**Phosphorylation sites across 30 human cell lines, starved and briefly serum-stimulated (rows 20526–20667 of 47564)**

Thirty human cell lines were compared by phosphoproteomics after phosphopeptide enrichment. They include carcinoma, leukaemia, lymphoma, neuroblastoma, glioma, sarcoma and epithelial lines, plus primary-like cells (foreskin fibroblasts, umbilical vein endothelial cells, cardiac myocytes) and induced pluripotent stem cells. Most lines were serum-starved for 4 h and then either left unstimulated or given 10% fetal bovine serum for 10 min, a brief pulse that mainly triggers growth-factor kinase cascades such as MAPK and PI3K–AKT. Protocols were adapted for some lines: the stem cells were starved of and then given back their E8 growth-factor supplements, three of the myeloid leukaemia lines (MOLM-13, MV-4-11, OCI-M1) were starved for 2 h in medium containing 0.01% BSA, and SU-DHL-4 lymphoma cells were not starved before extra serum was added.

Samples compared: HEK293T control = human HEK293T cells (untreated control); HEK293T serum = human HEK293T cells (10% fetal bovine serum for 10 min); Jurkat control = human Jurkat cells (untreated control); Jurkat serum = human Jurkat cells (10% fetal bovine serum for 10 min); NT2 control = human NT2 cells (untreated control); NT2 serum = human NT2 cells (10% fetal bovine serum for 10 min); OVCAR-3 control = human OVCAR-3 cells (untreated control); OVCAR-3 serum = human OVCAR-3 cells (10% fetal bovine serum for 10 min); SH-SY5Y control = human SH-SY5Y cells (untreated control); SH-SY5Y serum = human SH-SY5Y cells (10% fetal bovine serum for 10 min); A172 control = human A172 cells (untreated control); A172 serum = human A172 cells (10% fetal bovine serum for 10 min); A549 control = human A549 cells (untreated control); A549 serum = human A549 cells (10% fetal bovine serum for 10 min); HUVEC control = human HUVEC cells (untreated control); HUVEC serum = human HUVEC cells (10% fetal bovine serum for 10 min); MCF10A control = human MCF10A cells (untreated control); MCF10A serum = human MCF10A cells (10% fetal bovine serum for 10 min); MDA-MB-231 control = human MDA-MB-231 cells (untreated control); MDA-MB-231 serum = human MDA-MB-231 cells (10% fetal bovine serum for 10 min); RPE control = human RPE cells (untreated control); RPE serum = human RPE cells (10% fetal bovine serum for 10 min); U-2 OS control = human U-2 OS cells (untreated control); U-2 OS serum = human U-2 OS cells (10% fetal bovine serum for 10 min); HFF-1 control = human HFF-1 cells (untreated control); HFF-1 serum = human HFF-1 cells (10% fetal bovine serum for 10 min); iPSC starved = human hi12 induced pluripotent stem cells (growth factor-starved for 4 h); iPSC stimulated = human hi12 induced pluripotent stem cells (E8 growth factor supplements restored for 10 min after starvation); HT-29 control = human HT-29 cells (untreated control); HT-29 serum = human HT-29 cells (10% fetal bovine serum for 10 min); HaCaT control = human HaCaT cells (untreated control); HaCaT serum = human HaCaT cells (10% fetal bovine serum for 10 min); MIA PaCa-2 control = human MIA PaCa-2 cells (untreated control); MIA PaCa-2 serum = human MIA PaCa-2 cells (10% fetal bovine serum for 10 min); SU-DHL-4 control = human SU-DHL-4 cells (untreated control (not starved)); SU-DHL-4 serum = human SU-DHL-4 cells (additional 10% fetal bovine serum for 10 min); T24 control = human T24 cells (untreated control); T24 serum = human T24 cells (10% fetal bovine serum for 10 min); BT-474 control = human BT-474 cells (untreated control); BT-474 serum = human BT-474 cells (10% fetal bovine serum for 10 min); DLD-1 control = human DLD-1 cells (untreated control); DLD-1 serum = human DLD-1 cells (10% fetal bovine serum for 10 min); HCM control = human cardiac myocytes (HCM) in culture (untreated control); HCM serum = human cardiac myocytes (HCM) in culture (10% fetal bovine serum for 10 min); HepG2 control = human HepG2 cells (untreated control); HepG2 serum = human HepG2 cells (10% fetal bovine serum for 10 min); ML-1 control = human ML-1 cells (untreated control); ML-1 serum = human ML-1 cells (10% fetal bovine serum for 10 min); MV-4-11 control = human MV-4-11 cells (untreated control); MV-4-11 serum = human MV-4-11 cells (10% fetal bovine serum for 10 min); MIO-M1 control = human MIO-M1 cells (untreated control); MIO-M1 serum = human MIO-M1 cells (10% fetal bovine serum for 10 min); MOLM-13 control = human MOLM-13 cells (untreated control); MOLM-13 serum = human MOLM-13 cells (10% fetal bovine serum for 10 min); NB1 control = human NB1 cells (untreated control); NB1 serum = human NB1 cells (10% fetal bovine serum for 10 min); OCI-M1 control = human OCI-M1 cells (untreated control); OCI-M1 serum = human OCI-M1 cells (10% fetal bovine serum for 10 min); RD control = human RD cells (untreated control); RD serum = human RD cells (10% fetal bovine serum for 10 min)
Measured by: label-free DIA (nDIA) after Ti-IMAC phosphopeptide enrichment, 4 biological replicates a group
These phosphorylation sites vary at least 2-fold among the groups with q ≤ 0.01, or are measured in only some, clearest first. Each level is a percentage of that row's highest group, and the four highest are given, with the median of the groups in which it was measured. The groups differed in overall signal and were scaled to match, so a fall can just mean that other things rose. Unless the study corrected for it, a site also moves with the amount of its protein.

gene	residue	accession	protein_name	levels
KLC2	S428	Q9H0B6	Kinesin light chain 2	MDA-MB-231 serum (100), RPE serum (42), MCF10A serum (31), MIA PaCa-2 serum (28), median of 18 (8)
PKP2	S28	Q99959	Plakophilin-2	DLD-1 control (100), DLD-1 serum (62), HepG2 control (42), BT-474 serum (39), median of 22 (17)
FAM83H	S1061	Q6ZRV2	Protein FAM83H	HT-29 control (100), BT-474 serum (99), HT-29 serum (74), MCF10A serum (67), median of 16 (37)
PRR14L	S1994	Q5THK1	Protein PRR14L	OVCAR-3 serum (100), OVCAR-3 control (100), Jurkat serum (94), HEK293T control (93), median of 32 (51)
PHACTR4	T148	Q8IZ21	Phosphatase and actin regulator 4	ML-1 serum (100), Jurkat serum (65), Jurkat control (58), ML-1 control (56), median of 14 (30)
MEF2D	S180	Q14814	Myocyte-specific enhancer factor 2D	NB1 control (100), MCF10A control (91), MV-4-11 serum (71), HUVEC control (69), median of 60 (23)
USP43	S1088	Q70EL4	Ubiquitin carboxyl-terminal hydrolase 43	OVCAR-3 control (100), OVCAR-3 serum (63), HaCaT serum (38), HaCaT control (31), median of 26 (9)
SMC4	S28	Q9NTJ3	Structural maintenance of chromosomes protein 4	MDA-MB-231 serum (100), SU-DHL-4 serum (69), MOLM-13 serum (69), MDA-MB-231 control (69), median of 60 (32)
MKI67	S1995	P46013	Proliferation marker protein Ki-67	MCF10A control (100), MCF10A serum (94), MOLM-13 serum (21), OCI-M1 serum (20), median of 6 (20)
FAM83B	T583	Q5T0W9	Protein FAM83B	HaCaT serum (100), MCF10A serum (96), DLD-1 serum (46), OVCAR-3 serum (28), median of 12 (10)
NCL	S458	P19338	Nucleolin	MOLM-13 serum (100), HepG2 control (66), HepG2 serum (62), MOLM-13 control (59), median of 60 (14)
HUWE1	T3927	Q7Z6Z7	E3 ubiquitin-protein ligase HUWE1	NT2 serum (100), A172 control (92), HepG2 control (86), BT-474 serum (82), median of 58 (30)
NHSL3	S280	Q9P206	NHS-like protein 3	OVCAR-3 serum (100), U-2 OS serum (75), RPE serum (65), ML-1 serum (51), median of 18 (30)
AMOTL2	S606	Q9Y2J4	Angiomotin-like protein 2	OVCAR-3 serum (100), OVCAR-3 control (81), MIA PaCa-2 control (54), MIA PaCa-2 serum (47), median of 28 (17)
ZMYM6	S397	O95789	Zinc finger MYM-type protein 6	NT2 control (100), NT2 serum (87), MV-4-11 control (85), MV-4-11 serum (83), median of 58 (20)
ZNF148	S784	Q9UQR1	Zinc finger protein 148	HT-29 serum (100), A172 control (95), HT-29 control (89), A172 serum (85), median of 60 (35)
WRNIP1	S153	Q96S55	ATPase WRNIP1	MIA PaCa-2 serum (100), HepG2 control (96), MIA PaCa-2 control (94), HT-29 control (80), median of 60 (28)
RPL17	S142	P18621	Large ribosomal subunit protein uL22	SU-DHL-4 serum (100), SU-DHL-4 control (98), MCF10A control (90), HepG2 serum (83), median of 60 (35)
SPG11	S1955	Q96JI7	Spatacsin	HaCaT serum (100), HaCaT control (94), SU-DHL-4 control (89), SU-DHL-4 serum (64), median of 50 (9)
SRRM2	S1382	Q9UQ35	Serine/arginine repetitive matrix protein 2	Jurkat serum (100), MV-4-11 serum (80), NT2 control (76), MOLM-13 control (66), median of 40 (23)
FBXO46	S293	Q6PJ61	F-box only protein 46	OCI-M1 control (100), OCI-M1 serum (97), MOLM-13 control (72), MOLM-13 serum (63), median of 44 (27)
MAP3K1	S1157	Q13233	Mitogen-activated protein kinase kinase kinase 1	SH-SY5Y control (100), SH-SY5Y serum (55), Jurkat control (36), HaCaT serum (32), median of 32 (14)
RAB6B	T113	Q9NRW1	Ras-related protein Rab-6B	MCF10A control (100), HepG2 serum (92), HFF-1 control (55), HUVEC control (55), median of 42 (17)
NSL1	S24	Q96IY1	Kinetochore-associated protein NSL1 homolog	MIO-M1 serum (100), MIO-M1 control (100), RD control (77), NT2 control (57), median of 36 (12)
PLCB4	T886	Q15147	1-phosphatidylinositol 4,5-bisphosphate phosphodiesterase beta-4	NB1 serum (100), NB1 control (70), A172 serum (53), DLD-1 serum (34), median of 24 (22)
RBSN	S548	Q9H1K0	Rabenosyn-5	HFF-1 control (100), HFF-1 serum (90), NB1 serum (86), HCM serum (78), median of 54 (33)
PTPN23	T1131	Q9H3S7	Tyrosine-protein phosphatase non-receptor type 23	OVCAR-3 serum (100), Jurkat control (69), OCI-M1 control (61), NB1 serum (59), median of 30 (26)
PHOX2A	S206	O14813	Paired mesoderm homeobox protein 2A	SH-SY5Y control (100), SH-SY5Y serum (91), NB1 control (51), NB1 serum (49), median of 6 (49)
DCBLD2	T461	Q96PD2	Discoidin, CUB and LCCL domain-containing protein 2	HFF-1 control (100), MIA PaCa-2 control (99), A549 control (94), MIA PaCa-2 serum (90), median of 52 (61)
RASGRP2	S587	Q7LDG7	RAS guanyl-releasing protein 2	Jurkat control (100), Jurkat serum (13), MOLM-13 serum (8), MOLM-13 control (5), median of 8 (<1)
NUMA1	S1769	Q14980	Nuclear mitotic apparatus protein 1	OCI-M1 serum (100), OCI-M1 control (90), Jurkat control (63), Jurkat serum (53), median of 60 (16)
NCOR2	S2005	Q9Y618	Nuclear receptor corepressor 2	ML-1 serum (100), ML-1 control (95), HT-29 control (87), BT-474 control (85), median of 60 (43)
NHSL2	S128	Q5HYW2	NHS-like protein 2	HCM control (100), HUVEC control (96), HCM serum (88), HUVEC serum (87), median of 20 (21)
CRTC1	S151	Q6UUV9	CREB-regulated transcription coactivator 1	HFF-1 control (100), HFF-1 serum (83), NB1 control (56), HepG2 serum (55), median of 60 (27)
SHROOM4	S785	Q9ULL8	Protein Shroom4	HUVEC control (100), HUVEC serum (94), MIO-M1 control (22), HT-29 control (11), median of 16 (5)
TLK2	S35	Q86UE8	Serine/threonine-protein kinase tousled-like 2	HT-29 serum (100), OCI-M1 serum (78), OCI-M1 control (73), MV-4-11 serum (61), median of 28 (22)
DACT3	S391	Q96B18	Dapper homolog 3	SH-SY5Y serum (100), SH-SY5Y control (97), MIO-M1 control (35), NB1 control (34), median of 10 (13)
EHMT2	S569	Q96KQ7	Histone-lysine N-methyltransferase EHMT2	NT2 control (100), iPSC starved (82), NT2 serum (80), iPSC stimulated (49), median of 30 (10)
MAP7	S254	Q14244	Ensconsin	A549 control (100), HT-29 serum (99), HT-29 control (96), DLD-1 control (66), median of 14 (41)
HNRNPA1	S364	P09651	Heterogeneous nuclear ribonucleoprotein A1	SU-DHL-4 serum (100), SU-DHL-4 control (80), T24 control (73), HEK293T control (65), median of 60 (20)
ZC3H13	S238	Q5T200	Zinc finger CCCH domain-containing protein 13	OVCAR-3 serum (100), T24 serum (96), DLD-1 serum (80), MV-4-11 control (68), median of 34 (18)
OCIAD1	S116	Q9NX40	OCIA domain-containing protein 1	OVCAR-3 control (100), OVCAR-3 serum (90), ML-1 serum (26), ML-1 control (25), median of 12 (10)
PKM	T513	P14618	Pyruvate kinase PKM	HFF-1 control (100), HFF-1 serum (39), A549 control (25), HT-29 serum (21), median of 26 (9)
BRCA1	T967	P38398	Breast cancer type 1 susceptibility protein	HaCaT control (100), HEK293T control (86), MIO-M1 control (85), T24 control (84), median of 46 (24)
TRIT1	S167	Q9H3H1	tRNA dimethylallyltransferase	OVCAR-3 serum (100), OVCAR-3 control (76), RD control (56), NT2 control (45), median of 18 (15)
PRKAG2	Y223	Q9UGJ0	5'-AMP-activated protein kinase subunit gamma-2	MOLM-13 serum (100), NB1 serum (74), OVCAR-3 serum (42), MDA-MB-231 serum (42), median of 28 (8)
PRR5	S14	P85299	Proline-rich protein 5	BT-474 control (100), BT-474 serum (25), DLD-1 control (20), ML-1 control (19), median of 12 (7)
UBXN2B	S56	Q14CS0	UBX domain-containing protein 2B	BT-474 serum (100), OVCAR-3 serum (73), BT-474 control (61), OVCAR-3 control (51), median of 34 (24)
NUCKS1	S181	Q9H1E3	Nuclear ubiquitous casein and cyclin-dependent kinase substrate 1	NT2 control (100), NT2 serum (90), SH-SY5Y control (67), SH-SY5Y serum (67), median of 60 (37)
SAFB2	T201	Q14151	Scaffold attachment factor B2	OCI-M1 serum (100), OCI-M1 control (99), NT2 serum (66), A172 serum (63), median of 48 (21)
MATR3	S79	P43243	Matrin-3	Jurkat control (100), Jurkat serum (86), SU-DHL-4 control (60), SU-DHL-4 serum (54), median of 10 (9)
TJP3	S331	O95049	Tight junction protein ZO-3	HT-29 control (100), HT-29 serum (95), HaCaT control (62), OVCAR-3 serum (37), median of 16 (27)
TPD52L2	S134	O43399	Tumor protein D54	T24 control (100), T24 serum (91), HaCaT serum (19), HT-29 control (17), median of 10 (12)
NCOA7	S173	Q8NI08	Nuclear receptor coactivator 7	NB1 serum (100), NB1 control (93), SU-DHL-4 serum (83), SU-DHL-4 control (67), median of 10 (6)
SYNJ1	S1464	O43426	Synaptojanin-1	HCM control (100), HCM serum (47), HFF-1 control (46), HEK293T control (27), median of 24 (6)
BCORL1	S496	Q5H9F3	BCL-6 corepressor-like protein 1	HT-29 serum (100), MCF10A serum (99), ML-1 serum (83), OVCAR-3 serum (79), median of 40 (19)
LAIR1	S268	Q6GTX8	Leukocyte-associated immunoglobulin-like receptor 1	MV-4-11 control (100), MV-4-11 serum (93), MOLM-13 control (59), MOLM-13 serum (53), median of 10 (24)
UBN1	S231	Q9NPG3	Ubinuclein-1	MV-4-11 serum (100), HT-29 serum (95), Jurkat control (92), OCI-M1 control (85), median of 32 (25)
TAF3	S183	Q5VWG9	Transcription initiation factor TFIID subunit 3	HepG2 serum (100), HepG2 control (91), SU-DHL-4 control (74), SU-DHL-4 serum (71), median of 60 (34)
TJP1	S241	Q07157	Tight junction protein 1	iPSC starved (100), iPSC stimulated (98), NT2 control (98), A549 control (88), median of 22 (38)
NFATC1	S282	O95644	Nuclear factor of activated T-cells, cytoplasmic 1	SU-DHL-4 serum (100), SU-DHL-4 control (69), HUVEC control (23), NT2 serum (15), median of 18 (9)
LCOR	S249	Q96JN0	Ligand-dependent corepressor	HT-29 serum (100), HT-29 control (95), DLD-1 serum (43), RD serum (37), median of 22 (18)
ZNF518A	S597	Q6AHZ1	Zinc finger protein 518A	OCI-M1 serum (100), BT-474 serum (86), OCI-M1 control (81), BT-474 control (81), median of 18 (21)
KIAA1671	S128	Q9BY89	Uncharacterized protein KIAA1671	RPE control (100), HaCaT control (63), MCF10A control (63), HUVEC control (43), median of 50 (17)
JPH1	S165	Q9HDC5	Junctophilin-1	iPSC starved (100), HEK293T control (63), iPSC stimulated (58), HEK293T serum (38), median of 16 (4)
CBL	Y674	P22681	E3 ubiquitin-protein ligase CBL	MV-4-11 control (100), MV-4-11 serum (77), MOLM-13 control (37), SU-DHL-4 control (31), median of 14 (9)
SHARPIN	S131	Q9H0F6	Sharpin	HepG2 control (100), HepG2 serum (89), HCM control (83), ML-1 control (82), median of 60 (29)
BPTF	S2098	Q12830	Nucleosome-remodeling factor subunit BPTF	NT2 control (100), HT-29 serum (90), iPSC stimulated (90), SU-DHL-4 control (84), median of 60 (49)
PTOV1	S36	Q86YD1	Prostate tumor-overexpressed gene 1 protein	HepG2 serum (100), HepG2 control (96), RPE control (27), A172 serum (27), median of 60 (19)
KDF1	S201	Q8NAX2	Keratinocyte differentiation factor 1	DLD-1 serum (100), MCF10A control (92), DLD-1 control (90), MCF10A serum (76), median of 18 (46)
MAML3	S216	Q96JK9	Mastermind-like protein 3	NB1 control (100), NB1 serum (74), SH-SY5Y control (58), SH-SY5Y serum (40), median of 14 (8)
TASOR2	S2009	Q5VWN6	Protein TASOR 2	SU-DHL-4 control (100), SU-DHL-4 serum (78), HepG2 serum (50), HepG2 control (48), median of 60 (23)
PIKFYVE	S299	Q9Y2I7	1-phosphatidylinositol 3-phosphate 5-kinase	HUVEC control (100), MDA-MB-231 control (83), NB1 control (81), RD control (80), median of 60 (38)
XRCC1	S151	P18887	DNA repair protein XRCC1	Jurkat serum (100), Jurkat control (82), SU-DHL-4 serum (79), MOLM-13 serum (71), median of 30 (16)
YBX3	S2	P16989	Y-box-binding protein 3	HUVEC control (100), HUVEC serum (68), MCF10A control (55), NT2 control (55), median of 56 (19)
SAMSN1	S23	Q9NSI8	SAM domain-containing protein SAMSN-1	OCI-M1 serum (100), OCI-M1 control (92), MOLM-13 serum (53), MOLM-13 control (50), median of 16 (15)
TRAF2	T7	Q12933	TNF receptor-associated factor 2	HT-29 control (100), HT-29 serum (87), ML-1 control (68), HUVEC control (68), median of 60 (17)
TSC2	T1271	P49815	Tuberin	HCM control (100), NB1 serum (73), HCM serum (64), NB1 control (62), median of 18 (30)
MPLKIP	S115	Q8TAP9	M-phase-specific PLK1-interacting protein	SU-DHL-4 control (100), SU-DHL-4 serum (78), HaCaT control (63), MCF10A control (61), median of 60 (27)
CARS1	S19	P49589	Cysteine--tRNA ligase, cytoplasmic	Jurkat control (100), OCI-M1 control (99), DLD-1 control (97), HT-29 serum (89), median of 60 (36)
CFAP410	S203	O43822	Cilia- and flagella-associated protein 410	DLD-1 serum (100), RPE serum (83), MIO-M1 serum (55), HepG2 serum (42), median of 24 (6)
NME1	S122	P15531	Nucleoside diphosphate kinase A	SH-SY5Y control (100), SH-SY5Y serum (95), ML-1 serum (94), ML-1 control (93), median of 30 (41)
USP40	Y1209	Q9NVE5	Ubiquitin carboxyl-terminal hydrolase 40	RPE serum (100), MIA PaCa-2 serum (61), MIO-M1 serum (57), RPE control (53), median of 22 (13)
STMN1	S4	P16949	Stathmin	SU-DHL-4 serum (100), SH-SY5Y control (100), T24 control (95), T24 serum (69), median of 24 (23)
BIRC6	S577	Q9NR09	Dual E2 ubiquitin-conjugating enzyme/E3 ubiquitin-protein ligase BIRC6	SU-DHL-4 control (100), RD serum (94), DLD-1 control (90), SU-DHL-4 serum (88), median of 60 (42)
ARHGAP23	S1351	Q9P227	Rho GTPase-activating protein 23	HT-29 control (100), HT-29 serum (94), HaCaT control (68), HFF-1 control (64), median of 20 (21)
NCOR2	S2194	Q9Y618	Nuclear receptor corepressor 2	ML-1 serum (100), ML-1 control (90), BT-474 control (74), BT-474 serum (61), median of 40 (26)
MLLT10	S686	P55197	Protein AF-10	NB1 serum (100), OCI-M1 serum (96), OCI-M1 control (89), iPSC starved (85), median of 58 (36)
MLLT10	S689	P55197	Protein AF-10	NB1 serum (100), OCI-M1 serum (96), OCI-M1 control (89), iPSC starved (85), median of 58 (36)
TBC1D30	S713	Q9Y2I9	TBC1 domain family member 30	HT-29 control (100), BT-474 control (84), HT-29 serum (64), BT-474 serum (59), median of 10 (13)
SMG9	S32	Q9H0W8	Nonsense-mediated mRNA decay factor SMG9	A549 control (100), HepG2 control (99), NT2 control (98), HepG2 serum (93), median of 60 (50)
TFE3	T217	P19532	Transcription factor E3	HFF-1 control (100), MIO-M1 control (75), A172 control (59), RPE control (58), median of 24 (23)
SCRIB	S939	Q14160	Protein scribble homolog	OVCAR-3 control (100), OVCAR-3 serum (98), MCF10A serum (62), U-2 OS serum (45), median of 60 (26)
MYT1	S333	Q01538	Myelin transcription factor 1	SH-SY5Y control (100), SH-SY5Y serum (99), NB1 serum (64), NB1 control (49), median of 10 (32)
NME4	S153	O00746	Nucleoside diphosphate kinase, mitochondrial	SH-SY5Y control (100), SH-SY5Y serum (96), A549 control (41), HCM serum (36), median of 20 (9)
HELZ	Y1326	P42694	Probable helicase with zinc finger domain	SU-DHL-4 control (100), SU-DHL-4 serum (83), HT-29 control (54), HT-29 serum (44), median of 10 (29)
RDX	T299	P35241	Radixin	OVCAR-3 serum (100), HCM serum (28), HUVEC control (23), OVCAR-3 control (20), median of 22 (5)
FXR1	S406	P51114	RNA-binding protein FXR1	A172 serum (100), U-2 OS serum (96), iPSC stimulated (55), A172 control (51), median of 46 (14)
ANAPC4	S777	Q9UJX5	Anaphase-promoting complex subunit 4	A549 control (100), A549 serum (95), DLD-1 serum (80), A172 serum (78), median of 60 (45)
SMC4	S1056	Q9NTJ3	Structural maintenance of chromosomes protein 4	U-2 OS serum (100), iPSC stimulated (91), U-2 OS control (49), MDA-MB-231 serum (35), median of 30 (8)
AHNAK2	S2171	Q8IVF2	Protein AHNAK2	HCM control (100), HCM serum (81), RPE serum (33), RPE control (24), median of 22 (7)
N4BP2	T1210	Q86UW6	NEDD4-binding protein 2	SH-SY5Y control (100), NB1 control (94), MOLM-13 serum (91), MOLM-13 control (91), median of 60 (36)
SYNM	S653	O15061	Synemin	NB1 control (100), NB1 serum (80), RD serum (27), RD control (26), median of 10 (13)
MAP3K20	S637	Q9NYL2	Mitogen-activated protein kinase kinase kinase 20	MCF10A control (100), HFF-1 control (80), A549 control (76), MCF10A serum (75), median of 60 (32)
KDM2A	S558	Q9Y2K7	Lysine-specific demethylase 2A	HaCaT control (100), HaCaT serum (99), HepG2 serum (81), HepG2 control (67), median of 60 (29)
NCOA7	S208	Q8NI08	Nuclear receptor coactivator 7	NB1 serum (100), MCF10A serum (61), RPE serum (52), HCM control (48), median of 22 (15)
ZNF106	S861	Q9H2Y7	Zinc finger protein 106	MIA PaCa-2 serum (100), iPSC stimulated (86), iPSC starved (80), MV-4-11 serum (72), median of 60 (40)
ARAP1	S1324	Q96P48	Arf-GAP with Rho-GAP domain, ANK repeat and PH domain-containing protein 1	SU-DHL-4 serum (100), SU-DHL-4 control (52), OVCAR-3 serum (34), OVCAR-3 control (20), median of 6 (20)
MARK3	S540	P27448	MAP/microtubule affinity-regulating kinase 3	HCM serum (100), HFF-1 serum (92), HUVEC control (86), HCM control (80), median of 60 (38)
SRRM2	S950	Q9UQ35	Serine/arginine repetitive matrix protein 2	SU-DHL-4 serum (100), SU-DHL-4 control (97), MCF10A control (91), HepG2 serum (73), median of 60 (35)
PRDX1	S106	Q06830	Peroxiredoxin-1	Jurkat control (100), Jurkat serum (43), SU-DHL-4 control (28), SU-DHL-4 serum (19), median of 8 (10)
ALDH1A1	S413	P00352	Aldehyde dehydrogenase 1A1	A549 control (100), A549 serum (76), HFF-1 control (35), HFF-1 serum (30), median of 12 (20)
MAP7D1	S834	Q3KQU3	MAP7 domain-containing protein 1	MIO-M1 control (100), ML-1 control (89), MIA PaCa-2 serum (89), MIA PaCa-2 control (88), median of 60 (56)
LTO1	S4	Q8WV07	Protein LTO1 homolog	BT-474 control (100), NT2 serum (89), BT-474 serum (75), U-2 OS serum (59), median of 32 (22)
PIK3C2A	S1399	O00443	Phosphatidylinositol 4-phosphate 3-kinase C2 domain-containing subunit alpha	HUVEC serum (100), OVCAR-3 serum (96), HUVEC control (85), OVCAR-3 control (83), median of 16 (9)
PPM1H	S124	Q9ULR3	Protein phosphatase 1H	HepG2 serum (100), HepG2 control (84), HT-29 serum (66), Jurkat control (38), median of 34 (11)
TLE2	S193	Q04725	Transducin-like enhancer protein 2	HUVEC serum (100), HUVEC control (50), iPSC stimulated (26), iPSC starved (24), median of 26 (9)
TBC1D5	S470	Q92609	TBC1 domain family member 5	MV-4-11 control (100), MV-4-11 serum (73), MIO-M1 control (60), MIO-M1 serum (42), median of 32 (10)
PKP3	S260	Q9Y446	Plakophilin-3	OVCAR-3 control (100), MCF10A serum (76), HaCaT control (58), OVCAR-3 serum (40), median of 16 (6)
ESS2	S391	Q96DF8	Splicing factor ESS-2 homolog	MV-4-11 control (100), MV-4-11 serum (83), SH-SY5Y serum (83), A549 serum (75), median of 60 (30)
NPAT	S554	Q14207	Protein NPAT	SU-DHL-4 control (100), SU-DHL-4 serum (83), Jurkat control (44), HaCaT serum (29), median of 26 (9)
NPY1R	S368	P25929	Neuropeptide Y receptor type 1	BT-474 control (100), BT-474 serum (86), T24 control (16), T24 serum (11), median of 14 (2)
RPS2	S77	P15880	Small ribosomal subunit protein uS5	MV-4-11 serum (100), SU-DHL-4 control (99), SU-DHL-4 serum (96), MOLM-13 control (96), median of 60 (34)
CCN1	S188	O00622	CCN family member 1	MDA-MB-231 serum (100), MDA-MB-231 control (79), HUVEC serum (18), HUVEC control (16), median of 10 (6)
CENPC	S538	Q03188	Centromere protein C	SU-DHL-4 control (100), SU-DHL-4 serum (93), A549 control (85), U-2 OS serum (74), median of 60 (42)
UTP20	S2637	O75691	Small subunit processome component 20 homolog	HepG2 serum (100), HepG2 control (81), DLD-1 control (38), HaCaT serum (33), median of 48 (14)
RGL3	S52	Q3MIN7	Ral guanine nucleotide dissociation stimulator-like 3	HT-29 serum (100), HT-29 control (99), BT-474 serum (96), T24 control (69), median of 30 (18)
SCAF1	T989	Q9H7N4	Splicing factor, arginine/serine-rich 19	HT-29 control (100), HT-29 serum (90), MV-4-11 serum (77), MV-4-11 control (74), median of 60 (33)
RAI1	S1616	Q7Z5J4	Retinoic acid-induced protein 1	Jurkat serum (100), Jurkat control (91), HT-29 control (86), HT-29 serum (70), median of 44 (23)
TBC1D5	S712	Q92609	TBC1 domain family member 5	HFF-1 control (100), SH-SY5Y control (95), SU-DHL-4 serum (91), MV-4-11 serum (91), median of 40 (29)
TLK1	T38	Q9UKI8	Serine/threonine-protein kinase tousled-like 1	HepG2 serum (100), SU-DHL-4 control (99), HT-29 control (99), HT-29 serum (96), median of 60 (39)
MAST2	S74	Q6P0Q8	Microtubule-associated serine/threonine-protein kinase 2	HFF-1 control (100), HFF-1 serum (99), HCM control (87), RPE serum (77), median of 60 (38)
PER3	S911	P56645	Period circadian protein homolog 3	U-2 OS control (100), U-2 OS serum (89), MIA PaCa-2 control (23), MIA PaCa-2 serum (22), median of 24 (4)
VPS51	S663	Q9UID3	Vacuolar protein sorting-associated protein 51 homolog	DLD-1 control (100), DLD-1 serum (91), BT-474 serum (82), BT-474 control (80), median of 8 (35)
ATP7A	S1432	Q04656	Copper-transporting ATPase 1	SH-SY5Y control (100), Jurkat control (36), SH-SY5Y serum (28), HT-29 serum (27), median of 30 (7)
SGTA	S77	O43765	Small glutamine-rich tetratricopeptide repeat-containing protein alpha	NT2 control (100), SH-SY5Y control (98), NB1 serum (87), NB1 control (83), median of 60 (39)
KIF16B	S1100	Q96L93	Kinesin-like protein KIF16B	BT-474 serum (100), BT-474 control (76), RD serum (48), HepG2 serum (41), median of 8 (39)
TANC1	S1855	Q9C0D5	Protein TANC1	ML-1 serum (100), RPE serum (56), ML-1 control (39), OVCAR-3 serum (26), median of 24 (6)
C1orf226	S196	A1L170	Uncharacterized protein C1orf226	HFF-1 control (100), HUVEC serum (96), HUVEC control (95), HFF-1 serum (88), median of 28 (28)
SNX19	S737	Q92543	Sorting nexin-19	HCM control (100), HCM serum (81), HFF-1 control (40), MIO-M1 serum (39), median of 18 (12)
ANKRD34A	S487	Q69YU3	Ankyrin repeat domain-containing protein 34A	HCM control (100), HCM serum (62), NB1 serum (42), HFF-1 control (40), median of 16 (6)
SETD1B	S1659 and/or S1663	Q9UPS6	Histone-lysine N-methyltransferase SETD1B	BT-474 control (100), SH-SY5Y serum (94), BT-474 serum (91), MV-4-11 control (90), median of 58 (32)